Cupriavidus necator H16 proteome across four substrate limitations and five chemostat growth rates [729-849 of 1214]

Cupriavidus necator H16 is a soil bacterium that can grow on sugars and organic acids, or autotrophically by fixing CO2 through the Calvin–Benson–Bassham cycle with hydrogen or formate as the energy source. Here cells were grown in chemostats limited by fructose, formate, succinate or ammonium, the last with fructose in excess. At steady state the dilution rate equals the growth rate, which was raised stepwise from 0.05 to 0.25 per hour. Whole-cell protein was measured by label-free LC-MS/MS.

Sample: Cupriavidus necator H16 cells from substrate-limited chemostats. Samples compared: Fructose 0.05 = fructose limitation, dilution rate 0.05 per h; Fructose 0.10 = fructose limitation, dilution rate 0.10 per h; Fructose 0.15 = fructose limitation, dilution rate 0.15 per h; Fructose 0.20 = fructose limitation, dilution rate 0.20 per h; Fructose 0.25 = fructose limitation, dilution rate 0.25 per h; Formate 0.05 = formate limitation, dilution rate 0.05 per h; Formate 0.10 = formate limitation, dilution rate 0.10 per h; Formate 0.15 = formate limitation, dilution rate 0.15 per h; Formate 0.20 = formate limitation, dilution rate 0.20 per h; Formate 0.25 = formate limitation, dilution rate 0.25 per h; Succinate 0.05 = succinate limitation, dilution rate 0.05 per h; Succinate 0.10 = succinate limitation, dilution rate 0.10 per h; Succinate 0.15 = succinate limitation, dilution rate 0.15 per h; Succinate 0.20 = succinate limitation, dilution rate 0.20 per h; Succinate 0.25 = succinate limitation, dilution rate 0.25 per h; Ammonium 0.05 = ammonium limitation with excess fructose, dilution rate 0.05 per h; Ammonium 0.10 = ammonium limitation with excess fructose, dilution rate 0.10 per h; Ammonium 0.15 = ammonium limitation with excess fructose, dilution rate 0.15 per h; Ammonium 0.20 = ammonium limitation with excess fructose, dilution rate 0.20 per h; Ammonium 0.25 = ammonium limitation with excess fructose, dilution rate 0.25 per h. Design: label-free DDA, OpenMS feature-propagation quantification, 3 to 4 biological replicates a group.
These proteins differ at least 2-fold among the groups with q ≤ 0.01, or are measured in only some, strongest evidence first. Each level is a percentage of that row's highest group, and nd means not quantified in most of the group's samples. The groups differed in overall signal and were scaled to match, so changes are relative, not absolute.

symbol	protein_name	Fructose 0.05	Fructose 0.10	Fructose 0.15	Fructose 0.20	Fructose 0.25	Formate 0.05	Formate 0.10	Formate 0.15	Formate 0.20	Formate 0.25	Succinate 0.05	Succinate 0.10	Succinate 0.15	Succinate 0.20	Succinate 0.25	Ammonium 0.05	Ammonium 0.10	Ammonium 0.15	Ammonium 0.20	Ammonium 0.25
copR	Response regulator	23	41	42	47	37	42	34	100	85	85	60	47	61	60	60	32	51	60	84	70
H16_B0643	Ferredoxin--NADP reductase	7	65	11	19	21	37	100	85	48	98	36	64	57	32	27	10	28	14	15	17
H16_A0365	Insulinase family protein	100	93	63	43	35	91	62	52	52	53	61	56	48	48	28	72	98	67	37	49
priA	Replication restart protein PriA	8	13	12	27	22	14	17	23	40	17	25	27	27	39	53	73	100	57	11	16
cypX	Cytochrome P450	29	40	56	11	19	46	44	12	10	12	100	47	33	51	21	85	57	47	14	18
hypX	Hydrogenase maturation protein	73	47	40	28	67	54	29	35	33	27	48	31	52	36	7	36	40	34	100	43
tssG	Quinoprotein dehydrogenase	100	92	74	48	39	35	52	33	41	34	74	60	51	27	35	12	47	56	67	36
nrpA	Non-ribosomal peptide synthetase	54	61	64	63	50	54	80	59	49	40	88	100	65	55	52	32	26	18	32	19
H16_A0657	DUF3274 domain-containing protein	37	60	41	16	17	100	73	51	60	73	64	85	89	49	27	32	63	39	10	8
gcvT	Aminomethyltransferase	29	31	35	47	55	41	39	46	53	54	39	36	46	62	100	47	42	44	33	46
H16_B2438	CoA transferase	7	19	21	24	14	100	50	76	42	95	36	29	34	21	23	45	63	27	29	53
H16_A2895	NAD(P)-dependent oxidoreductase	48	54	83	68	100	22	39	42	83	74	30	49	58	82	85	37	37	80	90	75
H16_A3102	Glutathione peroxidase	73	29	37	26	21	100	48	32	37	35	73	47	38	31	32	43	36	22	30	21
H16_A0398	Uncharacterized conserved protein	47	28	31	41	29	65	39	23	20	19	52	53	27	19	12	100	47	32	43	29
frnE	DsbA family oxidoreductase	85	49	45	34	38	78	62	61	44	53	65	47	41	31	25	100	92	74	55	63
bktB	Beta-ketothiolase BktB	36	32	33	44	33	42	41	37	37	32	73	80	97	100	71	63	87	64	45	44
H16_A0505	Uncharacterized protein	76	40	50	74	42	66	83	84	64	91	53	83	64	54	100	37	20	20	18	22
H16_A3121	Polyisoprenoid-binding protein	100	70	59	42	34	22	41	30	36	33	64	74	61	42	30	45	45	43	28	37
hoxC	HupV protein	100	43	43	57	43	77	40	34	42	48	58	37	26	33	25	49	35	39	41	29
H16_B0351	DUF6036 domain-containing protein	7	45	11	24	20	17	100	94	78	42	37	37	35	61	57	23	13	25	11	40
nadD	Probable nicotinate-nucleotide adenylyltransferase	18	29	26	28	29	100	77	83	56	86	79	83	76	74	87	22	26	43	41	36
pyrH	Uridylate kinase	53	72	68	62	75	46	63	73	69	83	48	57	74	84	100	33	32	52	64	83
H16_A0637	Hemerythrin domain-containing protein	51	34	27	27	21	74	76	40	34	24	51	28	31	27	24	100	52	38	39	32
tyrB1	Aminotransferase	24	53	54	69	73	34	71	83	70	76	47	65	83	100	85	52	64	78	69	77
mbtH	Antibiotic/siderophore biosynthesis protein	19	59	50	19	29	24	68	43	9	10	47	100	43	57	38	20	14	11	17	8
H16_A2386	CoA transferase	39	50	40	62	56	39	47	40	51	47	39	39	39	41	100	27	28	39	45	38
nuoC	NADH-quinone oxidoreductase subunit C	53	46	64	94	100	35	39	54	74	68	30	40	53	63	100	43	31	52	98	86
ubiV	Ubiquinone biosynthesis protein UbiV	12	18	23	74	42	23	26	31	41	40	21	22	24	31	100	16	16	23	20	21
H16_B1030	Probable extra-cytoplasmic solute receptor	100	56	42	24	75	56	45	14	35	27	81	62	28	34	22	29	25	31	7	23
H16_B0738	Glyoxalase	37	49	70	100	28	26	18	17	18	17	29	10	30	10	18	20	18	24	42	20
H16_B1634	ABC-type transporter, periplasmic component: PAAT family	25	29	30	41	34	18	33	29	38	33	25	42	45	51	100	48	47	39	47	44
lepA	Elongation factor 4	23	27	34	100	47	21	30	47	43	41	17	27	26	46	73	35	29	33	39	33
H16_A2662	PLP-dependent aminotransferase family protein	28	43	46	55	62	29	41	50	57	55	37	44	50	60	100	38	44	53	55	74
H16_A1100	Fructose-2,6-bisphosphatase	100	32	88	35	23	15	22	18	18	28	42	36	27	19	15	8	22	27	18	20
prkA	Serine protein kinase	73	68	45	33	36	100	82	56	45	53	94	81	50	49	27	90	59	57	55	63
htpX1	Zn-dependent protease with chaperone function	14	42	41	66	83	12	11	19	33	23	16	10	14	33	69	17	25	36	100	45
H16_B1674	Alpha/beta fold hydrolase	31	100	78	29	40	20	46	18	34	19	10	15	12	13	14	83	67	77	92	55
ilvE	Branched-chain-amino-acid aminotransferase	60	88	70	100	72	44	33	35	30	27	31	36	36	28	44	50	77	57	69	54
H16_A0495	Ysc84 actin-binding domain-containing protein	81	100	43	24	27	45	37	26	19	19	99	49	32	27	39	47	41	31	40	31
rnhB	Ribonuclease HII	31	62	56	68	100	28	37	42	51	51	19	39	67	57	87	29	44	35	41	44
apt	Adenine phosphoribosyltransferase	65	65	60	63	58	95	95	100	70	87	58	74	79	75	85	25	36	42	26	35
H16_A0171	Dehydrogenase with different specificities (Related to short-chain alcohol dehydrogenases)	91	50	49	36	35	100	69	43	39	33	85	81	82	78	35	35	42	30	37	34
H16_A2123	Glyoxalase/bleomycin resistance/dioxygenase family protein	66	55	45	33	21	100	77	60	49	41	97	69	53	64	19	64	62	46	39	55
H16_A0140	Predicted esterase of the alpha-beta hydrolase superfamily	37	79	39	26	26	64	51	65	40	37	66	34	43	100	21	14	21	17	9	18
H16_A1184	Alpha/beta hydrolase	100	43	27	26	38	28	39	15	20	15	51	66	45	50	17	19	34	22	26	19
H16_B0632	3,4-dihydroxy-2-butanone 4-phosphate synthase	72	34	57	74	60	20	19	30	24	30	30	40	40	41	100	16	15	18	19	22
tex	Transcriptional accessory protein	38	54	70	74	100	52	42	54	80	89	46	43	48	44	83	39	53	56	96	74
H16_B1338	Nuclear transport factor 2 family protein	100	32	44	62	20	47	33	9	19	13	69	40	15	10	18	36	20	36	55	33
ada	Bifunctional DNA-binding transcriptional regulator/O6-methylguanine-DNA methyltransferase Ada	14	28	21	21	20	100	59	39	43	17	75	38	23	34	18	24	15	12	10	12
lpdaA	Dihydrolipoamide dehydrogenase (E3 component of pyruvate or 2-oxoglutarate DH-complexes)	66	56	59	56	43	85	61	71	54	54	100	70	45	50	28	57	61	54	34	28
H16_B0215	Probable extra-cytoplasmic solute receptor	75	47	42	51	47	42	17	20	14	15	30	31	30	16	11	39	39	32	100	55
pntAa3	NAD(P) transhydrogenase subunit alpha part 1	69	55	66	67	51	42	61	51	50	40	85	88	100	84	28	91	75	67	50	51
rimO	Ribosomal protein uS12 methylthiotransferase RimO	29	36	32	44	51	42	41	44	44	56	36	53	81	76	100	69	76	90	81	92
H16_A1530	Acyl-CoA dehydrogenase	94	58	36	56	40	64	51	40	64	61	85	86	96	100	21	53	50	58	92	56
H16_A1764	NAD(P)/FAD-dependent oxidoreductase	38	48	65	72	83	16	26	20	28	21	35	55	81	97	100	15	62	61	49	58
H16_A2162	Probable extra-cytoplasmic solute receptor	100	71	31	28	28	100	45	31	21	41	90	54	53	42	56	32	29	22	17	28
H16_A0215	LysR family transcriptional regulator	29	26	33	57	23	19	11	14	11	21	17	23	9	9	17	27	20	21	100	37
queA	S-adenosylmethionine:tRNA ribosyltransferase-isomerase	10	18	13	20	16	15	17	100	42	58	12	17	18	55	93	15	9	10	26	17
pilO2	Pilus assembly protein PilO	51	19	20	26	28	54	35	19	20	12	56	48	21	16	27	57	100	47	76	40
cpaB2	Flp pilus assembly protein CpaB	55	35	42	57	34	64	51	20	62	41	44	35	15	14	17	100	98	42	69	54
H16_A2141	DUF1446 domain-containing protein	22	60	36	37	62	9	24	46	33	46	39	39	38	100	88	39	49	37	28	26
H16_A1417	ABC transporter ATP-binding protein	44	37	48	46	57	40	29	29	29	29	26	27	100	14	10	61	35	31	61	46
H16_B1488	Thioredoxin family protein	24	19	18	16	23	30	28	31	14	22	41	30	39	32	100	60	39	21	12	15
acoD	Acetaldehyde dehydrogenase 2	70	46	29	46	47	41	25	21	34	25	56	37	21	26	54	67	100	73	36	37
ychF	Ribosome-binding ATPase YchF	44	53	62	64	72	48	65	88	83	86	57	80	84	93	100	37	45	57	54	67
H16_A2122	Arylesterase protein	100	72	55	36	38	85	62	46	31	33	81	58	47	50	21	75	52	36	30	23
H16_B1544	IclR family transcriptional regulator	23	50	26	28	53	34	66	79	57	68	58	54	61	83	100	11	21	15	17	20
PHG234	DUF2249 domain-containing protein	14	21	21	68	42	15	21	19	32	28	15	26	21	28	100	53	55	46	16	17
phnB2	VOC family protein	90	69	60	53	51	87	66	69	88	100	84	61	68	49	15	47	68	45	71	52
lysC	Aspartokinase	46	39	56	53	64	47	61	84	75	81	32	43	57	82	100	36	47	66	69	73
kynA	Tryptophan 2,3-dioxygenase	36	67	34	19	28	100	68	65	55	67	54	44	48	55	31	19	15	30	16	16
H16_A0753	Thioredoxin reductase	52	58	50	80	57	100	88	99	90	76	78	74	77	91	96	55	75	57	28	49
rimI	[Ribosomal protein bS18]-alanine N-acetyltransferase	20	27	15	17	27	100	67	68	33	58	35	43	50	56	42	23	31	23	14	23
ldh	L-lactate dehydrogenase	15	23	29	67	51	13	18	29	33	40	28	20	19	53	100	21	20	16	20	16
H16_A3701	LysM peptidoglycan-binding domain-containing protein	55	39	35	24	28	70	76	46	29	27	100	79	63	62	41	46	96	62	25	26
mmsA2	methylmalonate-semialdehyde dehydrogenase (CoA acylating)	64	72	68	68	83	98	100	93	92	85	66	68	74	85	78	40	36	47	46	55
H16_A2685	peptidylprolyl isomerase	100	32	52	34	38	48	34	25	28	33	42	27	33	38	32	34	18	22	29	20
PHG124	Siderophore biosynthesis protein	18	39	30	48	34	22	62	46	39	46	41	97	100	71	81	26	15	21	33	21
trbG	Putative cannel-forming protein	24	22	20	17	22	52	28	100	29	47	27	20	28	48	13	36	22	33	40	30
serA4	D-3-phosphoglycerate dehydrogenase	31	44	34	29	25	56	71	92	52	61	63	100	56	36	22	40	41	49	25	30
H16_B2414	Uncharacterized protein	100	89	52	47	39	43	20	30	29	22	38	35	31	49	64	21	50	44	29	22
H16_A2640	DUF2863 family protein	19	13	16	16	23	9	11	12	15	16	11	11	16	13	16	24	34	22	100	18
H16_B2232	Lipoprotein	51	53	66	98	81	45	36	43	62	67	39	50	75	100	94	37	60	63	100	89
asmA	AsmA family protein	21	24	40	53	34	34	16	33	26	39	36	35	59	40	100	19	19	28	21	25
H16_B0525	DUF1254 domain-containing protein	100	71	38	28	28	38	18	17	12	9	59	45	15	10	15	45	29	9	12	18
H16_A0978	Putative Flp pilus-assembly TadG-like N-terminal domain-containing protein	100	87	60	47	43	32	32	29	31	46	41	49	41	31	23	58	29	32	36	34
H16_A2274	DUF47 domain-containing protein	23	22	30	42	59	34	40	76	70	72	26	31	41	62	100	52	42	45	67	54
H16_A1392	Uncharacterized protein	100	42	38	32	25	57	42	44	35	35	51	56	38	29	22	68	59	33	34	34
rpsA	30S ribosomal protein S1	44	49	52	61	69	41	49	54	54	76	35	49	56	56	100	39	44	66	79	85
pcm2	Protein-L-isoaspartate O-methyltransferase 2	24	60	31	17	38	36	56	92	54	86	41	73	99	100	56	22	32	45	56	54
rplU	Large ribosomal subunit protein bL21	48	41	58	78	82	24	37	49	56	45	36	39	34	34	72	39	53	65	100	93
H16_A2764	Class II aldolase/adducin family protein	34	35	32	27	32	30	53	38	39	33	23	31	28	29	38	66	100	71	78	67
ftsH	ATP-dependent zinc metalloprotease FtsH	18	29	20	23	20	38	42	70	39	57	42	49	37	56	45	98	100	91	84	59
H16_B2136	Vanillate O-demethylase oxidoreductase VanB	100	51	59	43	20	52	41	24	34	29	66	51	39	27	19	49	32	33	37	41
pgi	Glucose-6-phosphate isomerase	62	63	58	67	65	34	32	46	27	44	21	35	30	33	30	42	69	67	100	70
maeA	Malic enzyme (NAD-binding)	40	37	64	92	88	59	44	58	59	66	39	48	52	66	100	75	90	87	95	97
abgB	Amidohydrolase	49	76	93	57	54	36	32	26	35	31	25	36	55	46	33	59	100	82	73	89
H16_B0485	Acyl-CoA dehydrogenase	25	38	22	14	21	99	94	100	82	72	47	33	34	33	44	44	51	34	14	33
H16_B2116	Probable extra-cytoplasmic solute receptor	57	47	76	100	82	64	38	38	31	26	45	40	43	37	94	39	42	32	51	47
purM	Phosphoribosylformylglycinamidine cyclo-ligase	37	46	55	59	69	43	58	68	79	77	56	63	72	78	100	44	57	55	61	65
H16_B0172	MarR family transcriptional regulator	10	26	37	11	22	21	25	41	71	77	34	18	47	69	100	33	60	18	49	28
H16_A1623	Molecular chaperone	53	44	100	99	88	16	21	14	37	21	10	21	25	20	37	23	28	37	19	38
H16_B0759	Acetyl-CoA C-acyltransferase	63	72	63	41	63	100	100	79	52	40	78	63	49	48	30	36	32	38	32	32
H16_A0481	OsmC family protein	22	39	45	38	34	30	27	23	25	26	18	30	29	31	28	50	100	55	51	48
H16_A3448	Uncharacterized protein conserved in bacteria	44	52	34	25	13	100	44	46	45	45	73	52	39	25	13	79	59	41	11	37
H16_B1917	Aldehyde dehydrogenase	24	39	23	17	16	100	52	58	35	42	50	58	64	70	48	27	16	17	15	24
pspE1	Rhodanese-related sulfurtransferase	100	68	53	36	30	48	47	41	28	33	80	73	62	56	32	81	63	41	38	33
H16_A1624	Hsp70 family protein	16	27	41	29	42	37	38	66	48	64	30	27	38	42	62	91	100	50	42	54
iclA	Isocitrate lyase	47	22	26	53	41	26	34	22	30	39	39	83	100	44	28	52	59	46	44	28
H16_A3383	DUF2846 domain-containing protein	53	100	65	38	46	20	28	24	25	23	48	47	42	48	36	28	41	47	76	66
urtD	ABC-type transporter, ATPase component: HAAT family	11	17	13	35	26	29	34	52	83	35	29	20	23	31	16	40	100	65	26	29
hisE	Phosphoribosyl-ATP pyrophosphatase	26	31	35	100	72	19	31	44	39	41	17	30	46	60	77	15	15	46	46	60
H16_A1536	SDR family oxidoreductase	28	58	36	19	16	100	75	39	29	40	67	60	47	63	22	25	21	32	24	17
pheA	Bifunctional chorismate mutase/prephenate dehydratase	18	39	24	24	28	35	52	72	46	94	33	39	40	82	100	32	26	30	23	28
rpoD1	RNA polymerase sigma factor RpoD	39	27	47	91	96	26	40	39	48	52	44	46	45	49	100	52	67	47	68	62
H16_B1580	HTH-type transcriptional regulator MetR	20	100	32	35	33	16	17	24	33	31	20	34	29	36	46	20	29	34	41	27
cpoB	Cell division coordinator CpoB	100	77	70	43	38	22	38	21	28	23	18	27	23	20	18	78	46	53	47	46
H16_A3589	Acetylornithine deacetylase/succinyl-diaminopimelate desuccinylase deacylase	100	47	44	38	45	86	52	33	46	27	74	55	63	35	49	94	73	53	59	49
H16_A3188	Hypothetical membrane spanning protein	90	99	64	37	33	76	78	63	45	52	97	49	47	32	21	100	79	61	44	57
zapD	Cell division protein ZapD	40	73	54	53	40	67	92	100	79	90	42	28	34	33	22	67	73	47	32	30
H16_A0540	MFS transporter	47	50	42	100	97	18	12	12	15	10	21	29	18	13	11	49	66	38	45	42